== Proteome of splenic naive CD4+ T cells from young and aged mice, resting or after 24 h activation (1 to 235 of 706) ==

Naive CD4+ T cells (CD62L-high, CD44-low, CD25-negative) were purified by magnetic selection from the spleens of young (2-month) and aged (22-month) female C57BL/6 mice. They were either frozen at once or stimulated for 24 hours on plates coated with anti-CD3 and anti-CD28 antibodies, which mimics antigen-receptor engagement with co-stimulation. The study asks how the aged spleen, whose environment is rich in heme and iron from red-cell breakdown, shapes T cell aging.

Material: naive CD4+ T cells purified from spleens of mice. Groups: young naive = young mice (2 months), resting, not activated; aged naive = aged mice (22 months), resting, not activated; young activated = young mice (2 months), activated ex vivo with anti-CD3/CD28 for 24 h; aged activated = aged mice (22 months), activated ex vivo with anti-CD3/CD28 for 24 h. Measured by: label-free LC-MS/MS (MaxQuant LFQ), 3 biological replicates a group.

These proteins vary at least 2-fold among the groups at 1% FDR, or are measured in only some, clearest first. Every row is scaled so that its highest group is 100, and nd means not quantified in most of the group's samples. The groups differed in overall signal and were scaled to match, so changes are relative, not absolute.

Pabpc4: young naive = 3, aged naive = 16, young activated = 100, aged activated = 72; Tfrc: young naive = <1, aged naive = 1, young activated = 100, aged activated = 84; Lmna: young naive = 31, aged naive = 100, young activated = 1, aged activated = 27; Mthfd2: young naive = 3, aged naive = 8, young activated = 100, aged activated = 79; Ddx24: young naive = 5, aged naive = 3, young activated = 100, aged activated = 76; Utp20: young naive = 7, aged naive = 4, young activated = 100, aged activated = 63; Dut: young naive = 2, aged naive = 21, young activated = 100, aged activated = 78; Serpinb9: young naive = 24, aged naive = 50, young activated = 3, aged activated = 100; Rasa3: young naive = 100, aged naive = 66, young activated = 6, aged activated = 14; Gbp2: young naive = 19, aged naive = 23, young activated = 8, aged activated = 100; Csde1: young naive = 6, aged naive = 21, young activated = 100, aged activated = 82; Txndc5: young naive = 8, aged naive = 100, young activated = 18, aged activated = 42; Ftsj3: young naive = 9, aged naive = 7, young activated = 100, aged activated = 56; Rrm1: young naive = 4, aged naive = 23, young activated = 100, aged activated = 64; Rasgrp2: young naive = 100, aged naive = 53, young activated = 4, aged activated = 8; Ttc38: young naive = 100, aged naive = 89, young activated = 6, aged activated = 6; Gnl3: young naive = 13, aged naive = 7, young activated = 100, aged activated = 61.
Map2k3: young naive = 13, aged naive = 6, young activated = 100, aged activated = 83; Pcna: young naive = 11, aged naive = 22, young activated = 100, aged activated = 77; Rpf2: young naive = 7, aged naive = 6, young activated = 100, aged activated = 53; Dcaf13: young naive = 12, aged naive = 9, young activated = 100, aged activated = 61; Asah1: young naive = 5, aged naive = 100, young activated = 2, aged activated = 21; Gbp7: young naive = 82, aged naive = 97, young activated = 12, aged activated = 100; Pdcd4: young naive = 100, aged naive = 61, young activated = 6, aged activated = 6; Rbpj: young naive = 9, aged naive = 15, young activated = 34, aged activated = 100; Igtp: young naive = 26, aged naive = 34, young activated = 18, aged activated = 100; Mrps22: young naive = 13, aged naive = 10, young activated = 100, aged activated = 40; Yme1l1: young naive = 7, aged naive = 7, young activated = 100, aged activated = 81; Atxn10: young naive = 14, aged naive = 5, young activated = 100, aged activated = 61; Pno1: young naive = 13, aged naive = 7, young activated = 100, aged activated = 66; Utp14a: young naive = 14, aged naive = 7, young activated = 100, aged activated = 63; Gvin1: young naive = 18, aged naive = 100, young activated = 5, aged activated = 56; Hsp90b1: young naive = 18, aged naive = 100, young activated = 50, aged activated = 91; Pam16: young naive = 16, aged naive = 13, young activated = 79, aged activated = 100.
Nifk: young naive = 17, aged naive = 12, young activated = 100, aged activated = 65; Mcm5: young naive = 16, aged naive = 38, young activated = 100, aged activated = 80; Psat1: young naive = 17, aged naive = 32, young activated = 100, aged activated = 74; Tgtp1: young naive = 85, aged naive = 70, young activated = 19, aged activated = 100; Mcm3: young naive = 15, aged naive = 34, young activated = 100, aged activated = 77; MLV-related proviral Env polyprotein (P10404): young naive = 16, aged naive = 22, young activated = 100, aged activated = 76; Utp6: young naive = 16, aged naive = 18, young activated = 100, aged activated = 86; Atad2: young naive = 15, aged naive = 22, young activated = 100, aged activated = 64; Rbm19: young naive = 15, aged naive = 14, young activated = 100, aged activated = 89; Rfc3: young naive = 10, aged naive = 35, young activated = 100, aged activated = 82; Ybx1: young naive = 21, aged naive = 26, young activated = 100, aged activated = 85; Ahnak: young naive = 14, aged naive = 100, young activated = 4, aged activated = 21; Ddx27: young naive = 16, aged naive = 26, young activated = 100, aged activated = 88; Lyar: young naive = 12, aged naive = 15, young activated = 100, aged activated = 75; Hells: young naive = 8, aged naive = 4, young activated = 100, aged activated = 29; Slc3a2: young naive = 12, aged naive = 36, young activated = 80, aged activated = 100; Irgm1: young naive = 41, aged naive = 47, young activated = 17, aged activated = 100.
Fasn: young naive = 28, aged naive = 34, young activated = 100, aged activated = 83; Rrbp1: young naive = 6, aged naive = 100, young activated = 50, aged activated = 87; Ppan: young naive = 20, aged naive = 18, young activated = 100, aged activated = 51; Hectd1: young naive = 16, aged naive = 13, young activated = 91, aged activated = 100; Ifit1: young naive = 100, aged naive = 45, young activated = 12, aged activated = 30; Cars1: young naive = 6, aged naive = 19, young activated = 100, aged activated = 81; Sun2: young naive = 100, aged naive = 87, young activated = 22, aged activated = 33; Noc4l: young naive = 22, aged naive = 15, young activated = 82, aged activated = 100; Grwd1: young naive = 15, aged naive = 20, young activated = 100, aged activated = 46; Idi1: young naive = 20, aged naive = 18, young activated = 100, aged activated = 67; Nap1l1: young naive = 20, aged naive = 28, young activated = 100, aged activated = 76; Cad: young naive = 25, aged naive = 33, young activated = 100, aged activated = 75; Glrx: young naive = 40, aged naive = 100, young activated = 18, aged activated = 38; Rel: young naive = 23, aged naive = 31, young activated = 100, aged activated = 89; Psme3: young naive = 26, aged naive = 31, young activated = 100, aged activated = 74; Srm: young naive = 22, aged naive = 21, young activated = 100, aged activated = 70; Pdia6: young naive = 20, aged naive = 76, young activated = 69, aged activated = 100.
Pdia4: young naive = 23, aged naive = 100, young activated = 33, aged activated = 74; Ddx54: young naive = 13, aged naive = 17, young activated = 100, aged activated = 90; Gfm1: young naive = 14, aged naive = 26, young activated = 100, aged activated = 100; Nop2: young naive = 16, aged naive = 22, young activated = 100, aged activated = 76; Mcm2: young naive = 24, aged naive = 49, young activated = 100, aged activated = 90; Vim: young naive = 86, aged naive = 100, young activated = 26, aged activated = 48; Mphosph10: young naive = 23, aged naive = 12, young activated = 100, aged activated = 79; Abcf2: young naive = 18, aged naive = 28, young activated = 100, aged activated = 83; Gimap7: young naive = 62, aged naive = 100, young activated = 27, aged activated = 64; Impdh2: young naive = 31, aged naive = 35, young activated = 100, aged activated = 82; Hspbp1: young naive = 12, aged naive = 14, young activated = 100, aged activated = 66; Cebpz: young naive = 11, aged naive = 24, young activated = 77, aged activated = 100; Shmt2: young naive = 26, aged naive = 39, young activated = 100, aged activated = 80; Mdn1: young naive = 11, aged naive = 21, young activated = 100, aged activated = 52; Lgals1: young naive = 36, aged naive = 100, young activated = 18, aged activated = 51; Eef1g: young naive = 32, aged naive = 34, young activated = 100, aged activated = 79; Pdcd11: young naive = 18, aged naive = 24, young activated = 100, aged activated = 67.
Umps: young naive = 23, aged naive = 32, young activated = 100, aged activated = 72; Sh3bgrl: young naive = 49, aged naive = 100, young activated = 27, aged activated = 46; Usp4: young naive = 12, aged naive = 14, young activated = 100, aged activated = 78; Hspa5: young naive = 28, aged naive = 72, young activated = 64, aged activated = 100; Blvrb: young naive = 19, aged naive = 100, young activated = 5, aged activated = 15; Rrp1b: young naive = 12, aged naive = 24, young activated = 100, aged activated = 91; Ipo5: young naive = 27, aged naive = 30, young activated = 100, aged activated = 72; Pus7: young naive = 22, aged naive = 25, young activated = 100, aged activated = 87; G3bp1: young naive = 29, aged naive = 33, young activated = 100, aged activated = 83; Mcm4: young naive = 26, aged naive = 48, young activated = 100, aged activated = 84; Ddx56: young naive = 25, aged naive = 16, young activated = 100, aged activated = 87; Acot7: young naive = 26, aged naive = 56, young activated = 85, aged activated = 100; Larp1: young naive = 31, aged naive = 37, young activated = 100, aged activated = 96; Tcf7: young naive = 100, aged naive = 48, young activated = 29, aged activated = 17; Gart: young naive = 33, aged naive = 35, young activated = 100, aged activated = 75; Mcm7: young naive = 25, aged naive = 46, young activated = 100, aged activated = 83; Pwp2: young naive = 38, aged naive = 24, young activated = 100, aged activated = 78.
Mybbp1a: young naive = 35, aged naive = 35, young activated = 100, aged activated = 87; Lpxn: young naive = 61, aged naive = 100, young activated = 18, aged activated = 58; Ipo7: young naive = 21, aged naive = 26, young activated = 100, aged activated = 80; Pabpc1: young naive = 37, aged naive = 40, young activated = 100, aged activated = 91; Iars1: young naive = 30, aged naive = 38, young activated = 100, aged activated = 78; Pyhin1: young naive = 100, aged naive = 75, young activated = 28, aged activated = 33; Acyp1: young naive = 100, aged naive = 67, young activated = 47, aged activated = 27; Iqgap2: young naive = 99, aged naive = 100, young activated = 14, aged activated = 33; Pdk1: young naive = 100, aged naive = 46, young activated = 38, aged activated = 24; S100a11: young naive = 37, aged naive = 100, young activated = 18, aged activated = 60; Hp1bp3: young naive = 100, aged naive = 90, young activated = 29, aged activated = 41; Septin11: young naive = 32, aged naive = 62, young activated = 100, aged activated = 94; S100a13: young naive = 78, aged naive = 100, young activated = 21, aged activated = 45; Aldh2: young naive = 31, aged naive = 100, young activated = 13, aged activated = 44; Ctsd: young naive = 50, aged naive = 100, young activated = 26, aged activated = 31; Rab8b: young naive = 26, aged naive = 41, young activated = 83, aged activated = 100; Kbtbd11: young naive = 100, aged naive = 84, young activated = 28, aged activated = 38.
Anxa2: young naive = 14, aged naive = 100, young activated = 5, aged activated = 52; Slfn5: young naive = 100, aged naive = 49, young activated = 17, aged activated = 33; Naa40: young naive = 26, aged naive = 34, young activated = 100, aged activated = 86; Noc2l: young naive = 14, aged naive = 28, young activated = 100, aged activated = 79; Serpinb6b: young naive = 23, aged naive = 36, young activated = 15, aged activated = 100; Vrk3: young naive = 100, aged naive = 86, young activated = 32, aged activated = 38; Lgals9: young naive = 100, aged naive = 69, young activated = 29, aged activated = 32; Heatr1: young naive = 23, aged naive = 27, young activated = 100, aged activated = 71; Hsp90ab1: young naive = 39, aged naive = 37, young activated = 100, aged activated = 88; Ctsb: young naive = 31, aged naive = 100, young activated = 16, aged activated = 39; Hsd11b1: young naive = 100, aged naive = 53, young activated = 39, aged activated = 18; Ctps1: young naive = 35, aged naive = 36, young activated = 100, aged activated = 75; Gigyf2: young naive = 19, aged naive = 18, young activated = 100, aged activated = 60; Utp3: young naive = 13, aged naive = 13, young activated = 100, aged activated = 58; Tbl3: young naive = 29, aged naive = 27, young activated = 100, aged activated = 70; Gfpt1: young naive = 20, aged naive = 54, young activated = 81, aged activated = 100; Ipo4: young naive = 22, aged naive = 26, young activated = 100, aged activated = 74.
Mzb1: young naive = 9, aged naive = 100, young activated = 13, aged activated = 49; Fam162a: young naive = 20, aged naive = 35, young activated = 100, aged activated = 73; Hmbs: young naive = 16, aged naive = 50, young activated = 74, aged activated = 100; Clic4: young naive = 13, aged naive = 38, young activated = 14, aged activated = 100; Add1: young naive = 100, aged naive = 66, young activated = 43, aged activated = 36; Hmgb2: young naive = 87, aged naive = 100, young activated = 36, aged activated = 45; Samhd1: young naive = 100, aged naive = 79, young activated = 36, aged activated = 49; Metap1: young naive = 31, aged naive = 41, young activated = 100, aged activated = 87; Znf622: young naive = 20, aged naive = 28, young activated = 100, aged activated = 83; Slc2a1: young naive = 16, aged naive = 25, young activated = 100, aged activated = 76; Ddx21: young naive = 41, aged naive = 40, young activated = 100, aged activated = 89; Ddx3x: young naive = 37, aged naive = 42, young activated = 100, aged activated = 89; Eef1b: young naive = 30, aged naive = 32, young activated = 100, aged activated = 71; Hspd1: young naive = 39, aged naive = 42, young activated = 100, aged activated = 87; Gmfg: young naive = 100, aged naive = 91, young activated = 35, aged activated = 40; Ctsa: young naive = 51, aged naive = 100, young activated = 23, aged activated = 30; Hsph1: young naive = 39, aged naive = 36, young activated = 100, aged activated = 90.
Pgm2: young naive = 100, aged naive = 68, young activated = 37, aged activated = 35; Nfkb2: young naive = 16, aged naive = 37, young activated = 84, aged activated = 100; Adss2: young naive = 31, aged naive = 32, young activated = 100, aged activated = 61; Dnmt1: young naive = 29, aged naive = 45, young activated = 100, aged activated = 81; Btf3: young naive = 34, aged naive = 21, young activated = 100, aged activated = 84; Sptan1: young naive = 100, aged naive = 74, young activated = 43, aged activated = 39; Crip1: young naive = 100, aged naive = 91, young activated = 34, aged activated = 43; Psap: young naive = 40, aged naive = 100, young activated = 24, aged activated = 38; Add3: young naive = 100, aged naive = 68, young activated = 46, aged activated = 31; Caprin1: young naive = 31, aged naive = 39, young activated = 100, aged activated = 96; Eif4a1: young naive = 40, aged naive = 40, young activated = 100, aged activated = 93; Pa2g4: young naive = 38, aged naive = 41, young activated = 100, aged activated = 86; Actn1: young naive = 100, aged naive = 53, young activated = 47, aged activated = 34; Rigi: young naive = 100, aged naive = 85, young activated = 29, aged activated = 39; Rsl1d1: young naive = 38, aged naive = 35, young activated = 100, aged activated = 81; Eif4g1: young naive = 38, aged naive = 43, young activated = 100, aged activated = 92; Rrp15: young naive = 38, aged naive = 29, young activated = 100, aged activated = 79.
Rpl9: young naive = 37, aged naive = 30, young activated = 100, aged activated = 60; Rrp12: young naive = 40, aged naive = 35, young activated = 100, aged activated = 77; Hexb: young naive = 67, aged naive = 100, young activated = 13, aged activated = 24; Tpt1: young naive = 37, aged naive = 38, young activated = 100, aged activated = 97; Cblb: young naive = 15, aged naive = 12, young activated = 23, aged activated = 100; Sptbn1: young naive = 100, aged naive = 73, young activated = 44, aged activated = 38; Nop14: young naive = 20, aged naive = 10, young activated = 100, aged activated = 77; Sp100: young naive = 100, aged naive = 77, young activated = 31, aged activated = 42; Wdr36: young naive = 30, aged naive = 30, young activated = 100, aged activated = 71; Mcm6: young naive = 24, aged naive = 48, young activated = 100, aged activated = 79; Plp2: young naive = 28, aged naive = 61, young activated = 73, aged activated = 100; Tapbp: young naive = 75, aged naive = 100, young activated = 34, aged activated = 70; Aarsd1: young naive = 33, aged naive = 29, young activated = 100, aged activated = 74; Serbp1: young naive = 47, aged naive = 39, young activated = 100, aged activated = 91; Mrto4: young naive = 37, aged naive = 26, young activated = 100, aged activated = 91; Aacs: young naive = 21, aged naive = 20, young activated = 100, aged activated = 82; Drg1: young naive = 41, aged naive = 36, young activated = 100, aged activated = 88.
Ftl1: young naive = 25, aged naive = 100, young activated = 34, aged activated = 48; Eif5a: young naive = 40, aged naive = 41, young activated = 100, aged activated = 89; Mcu: young naive = 20, aged naive = 74, young activated = 100, aged activated = 60; Eef1d: young naive = 42, aged naive = 48, young activated = 100, aged activated = 87; Arhgap25: young naive = 100, aged naive = 90, young activated = 36, aged activated = 48; Chlsn: young naive = 14, aged naive = 25, young activated = 100, aged activated = 71; Stat1: young naive = 86, aged naive = 91, young activated = 34, aged activated = 100; Tap1: young naive = 71, aged naive = 100, young activated = 39, aged activated = 85; Lars1: young naive = 40, aged naive = 47, young activated = 100, aged activated = 82; Slfn1: young naive = 100, aged naive = 66, young activated = 32, aged activated = 44; Aars1: young naive = 35, aged naive = 55, young activated = 100, aged activated = 95; Cpt1a: young naive = 100, aged naive = 88, young activated = 29, aged activated = 40; Zc3h15: young naive = 42, aged naive = 28, young activated = 84, aged activated = 100; Rpl37: young naive = 38, aged naive = 43, young activated = 100, aged activated = 95; Memo1: young naive = 27, aged naive = 25, young activated = 100, aged activated = 58; Ythdf2: young naive = 36, aged naive = 36, young activated = 100, aged activated = 82; Nop16: young naive = 49, aged naive = 25, young activated = 100, aged activated = 92.
Pes1: young naive = 31, aged naive = 33, young activated = 100, aged activated = 90; Rassf2: young naive = 100, aged naive = 71, young activated = 37, aged activated = 37; Bphl: young naive = 100, aged naive = 62, young activated = 34, aged activated = 25; H1-1: young naive = 100, aged naive = 92, young activated = 33, aged activated = 43; Cbr1: young naive = 100, aged naive = 64, young activated = 39, aged activated = 34; Prkd2: young naive = 100, aged naive = 75, young activated = 34, aged activated = 37; Kpna3: young naive = 37, aged naive = 52, young activated = 100, aged activated = 90; Prmt3: young naive = 24, aged naive = 31, young activated = 100, aged activated = 83; Ddx19a: young naive = 36, aged naive = 42, young activated = 100, aged activated = 72; Hist1h2af: young naive = 77, aged naive = 100, young activated = 35, aged activated = 44; Lmnb1: young naive = 95, aged naive = 100, young activated = 41, aged activated = 49; Anxa5: young naive = 100, aged naive = 97, young activated = 38, aged activated = 51; Smarca2: young naive = 100, aged naive = 65, young activated = 43, aged activated = 27; Anxa6: young naive = 89, aged naive = 100, young activated = 37, aged activated = 54; Mdh1: young naive = 100, aged naive = 75, young activated = 39, aged activated = 41; Cpox: young naive = 21, aged naive = 93, young activated = 30, aged activated = 100; Smyd5: young naive = 22, aged naive = 35, young activated = 100, aged activated = 94.
H1-2: young naive = 100, aged naive = 94, young activated = 34, aged activated = 46; Utp25: young naive = 46, aged naive = 25, young activated = 100, aged activated = 65; Gsn: young naive = 100, aged naive = 80, young activated = 34, aged activated = 39; Rps13: young naive = 47, aged naive = 44, young activated = 100, aged activated = 79; Eef2: young naive = 41, aged naive = 39, young activated = 100, aged activated = 82; Gtf2e1: young naive = 26, aged naive = 23, young activated = 100, aged activated = 59; Bysl: young naive = 49, aged naive = 38, young activated = 100, aged activated = 87; Cryl1: young naive = 100, aged naive = 85, young activated = 38, aged activated = 41; Utp18: young naive = 42, aged naive = 25, young activated = 100, aged activated = 95; Capg: young naive = 36, aged naive = 100, young activated = 50, aged activated = 70; Asrgl1: young naive = 100, aged naive = 96, young activated = 22, aged activated = 32; Rbm28: young naive = 23, aged naive = 17, young activated = 100, aged activated = 73; Prmt5: young naive = 41, aged naive = 46, young activated = 100, aged activated = 81; Selenoh: young naive = 100, aged naive = 76, young activated = 39, aged activated = 36.

Proteins of T cell growth after stimulation, including the transferrin receptor Tfrc, the folate enzyme Mthfd2, ribosome-biogenesis factors (Utp20, Ddx24, Gnl3, Rpf2) and DNA-synthesis proteins (Rrm1, Pcna, Dut), peak in activated young cells and reach lower levels in activated aged cells. Interferon-inducible GTPases (Gbp2, Igtp) and Serpinb9 are highest in activated aged cells, while Rasgrp2, Pdcd4 and Ttc38 are highest in resting young cells. Each aged sample is a pool of cells from five mice rather than a single animal.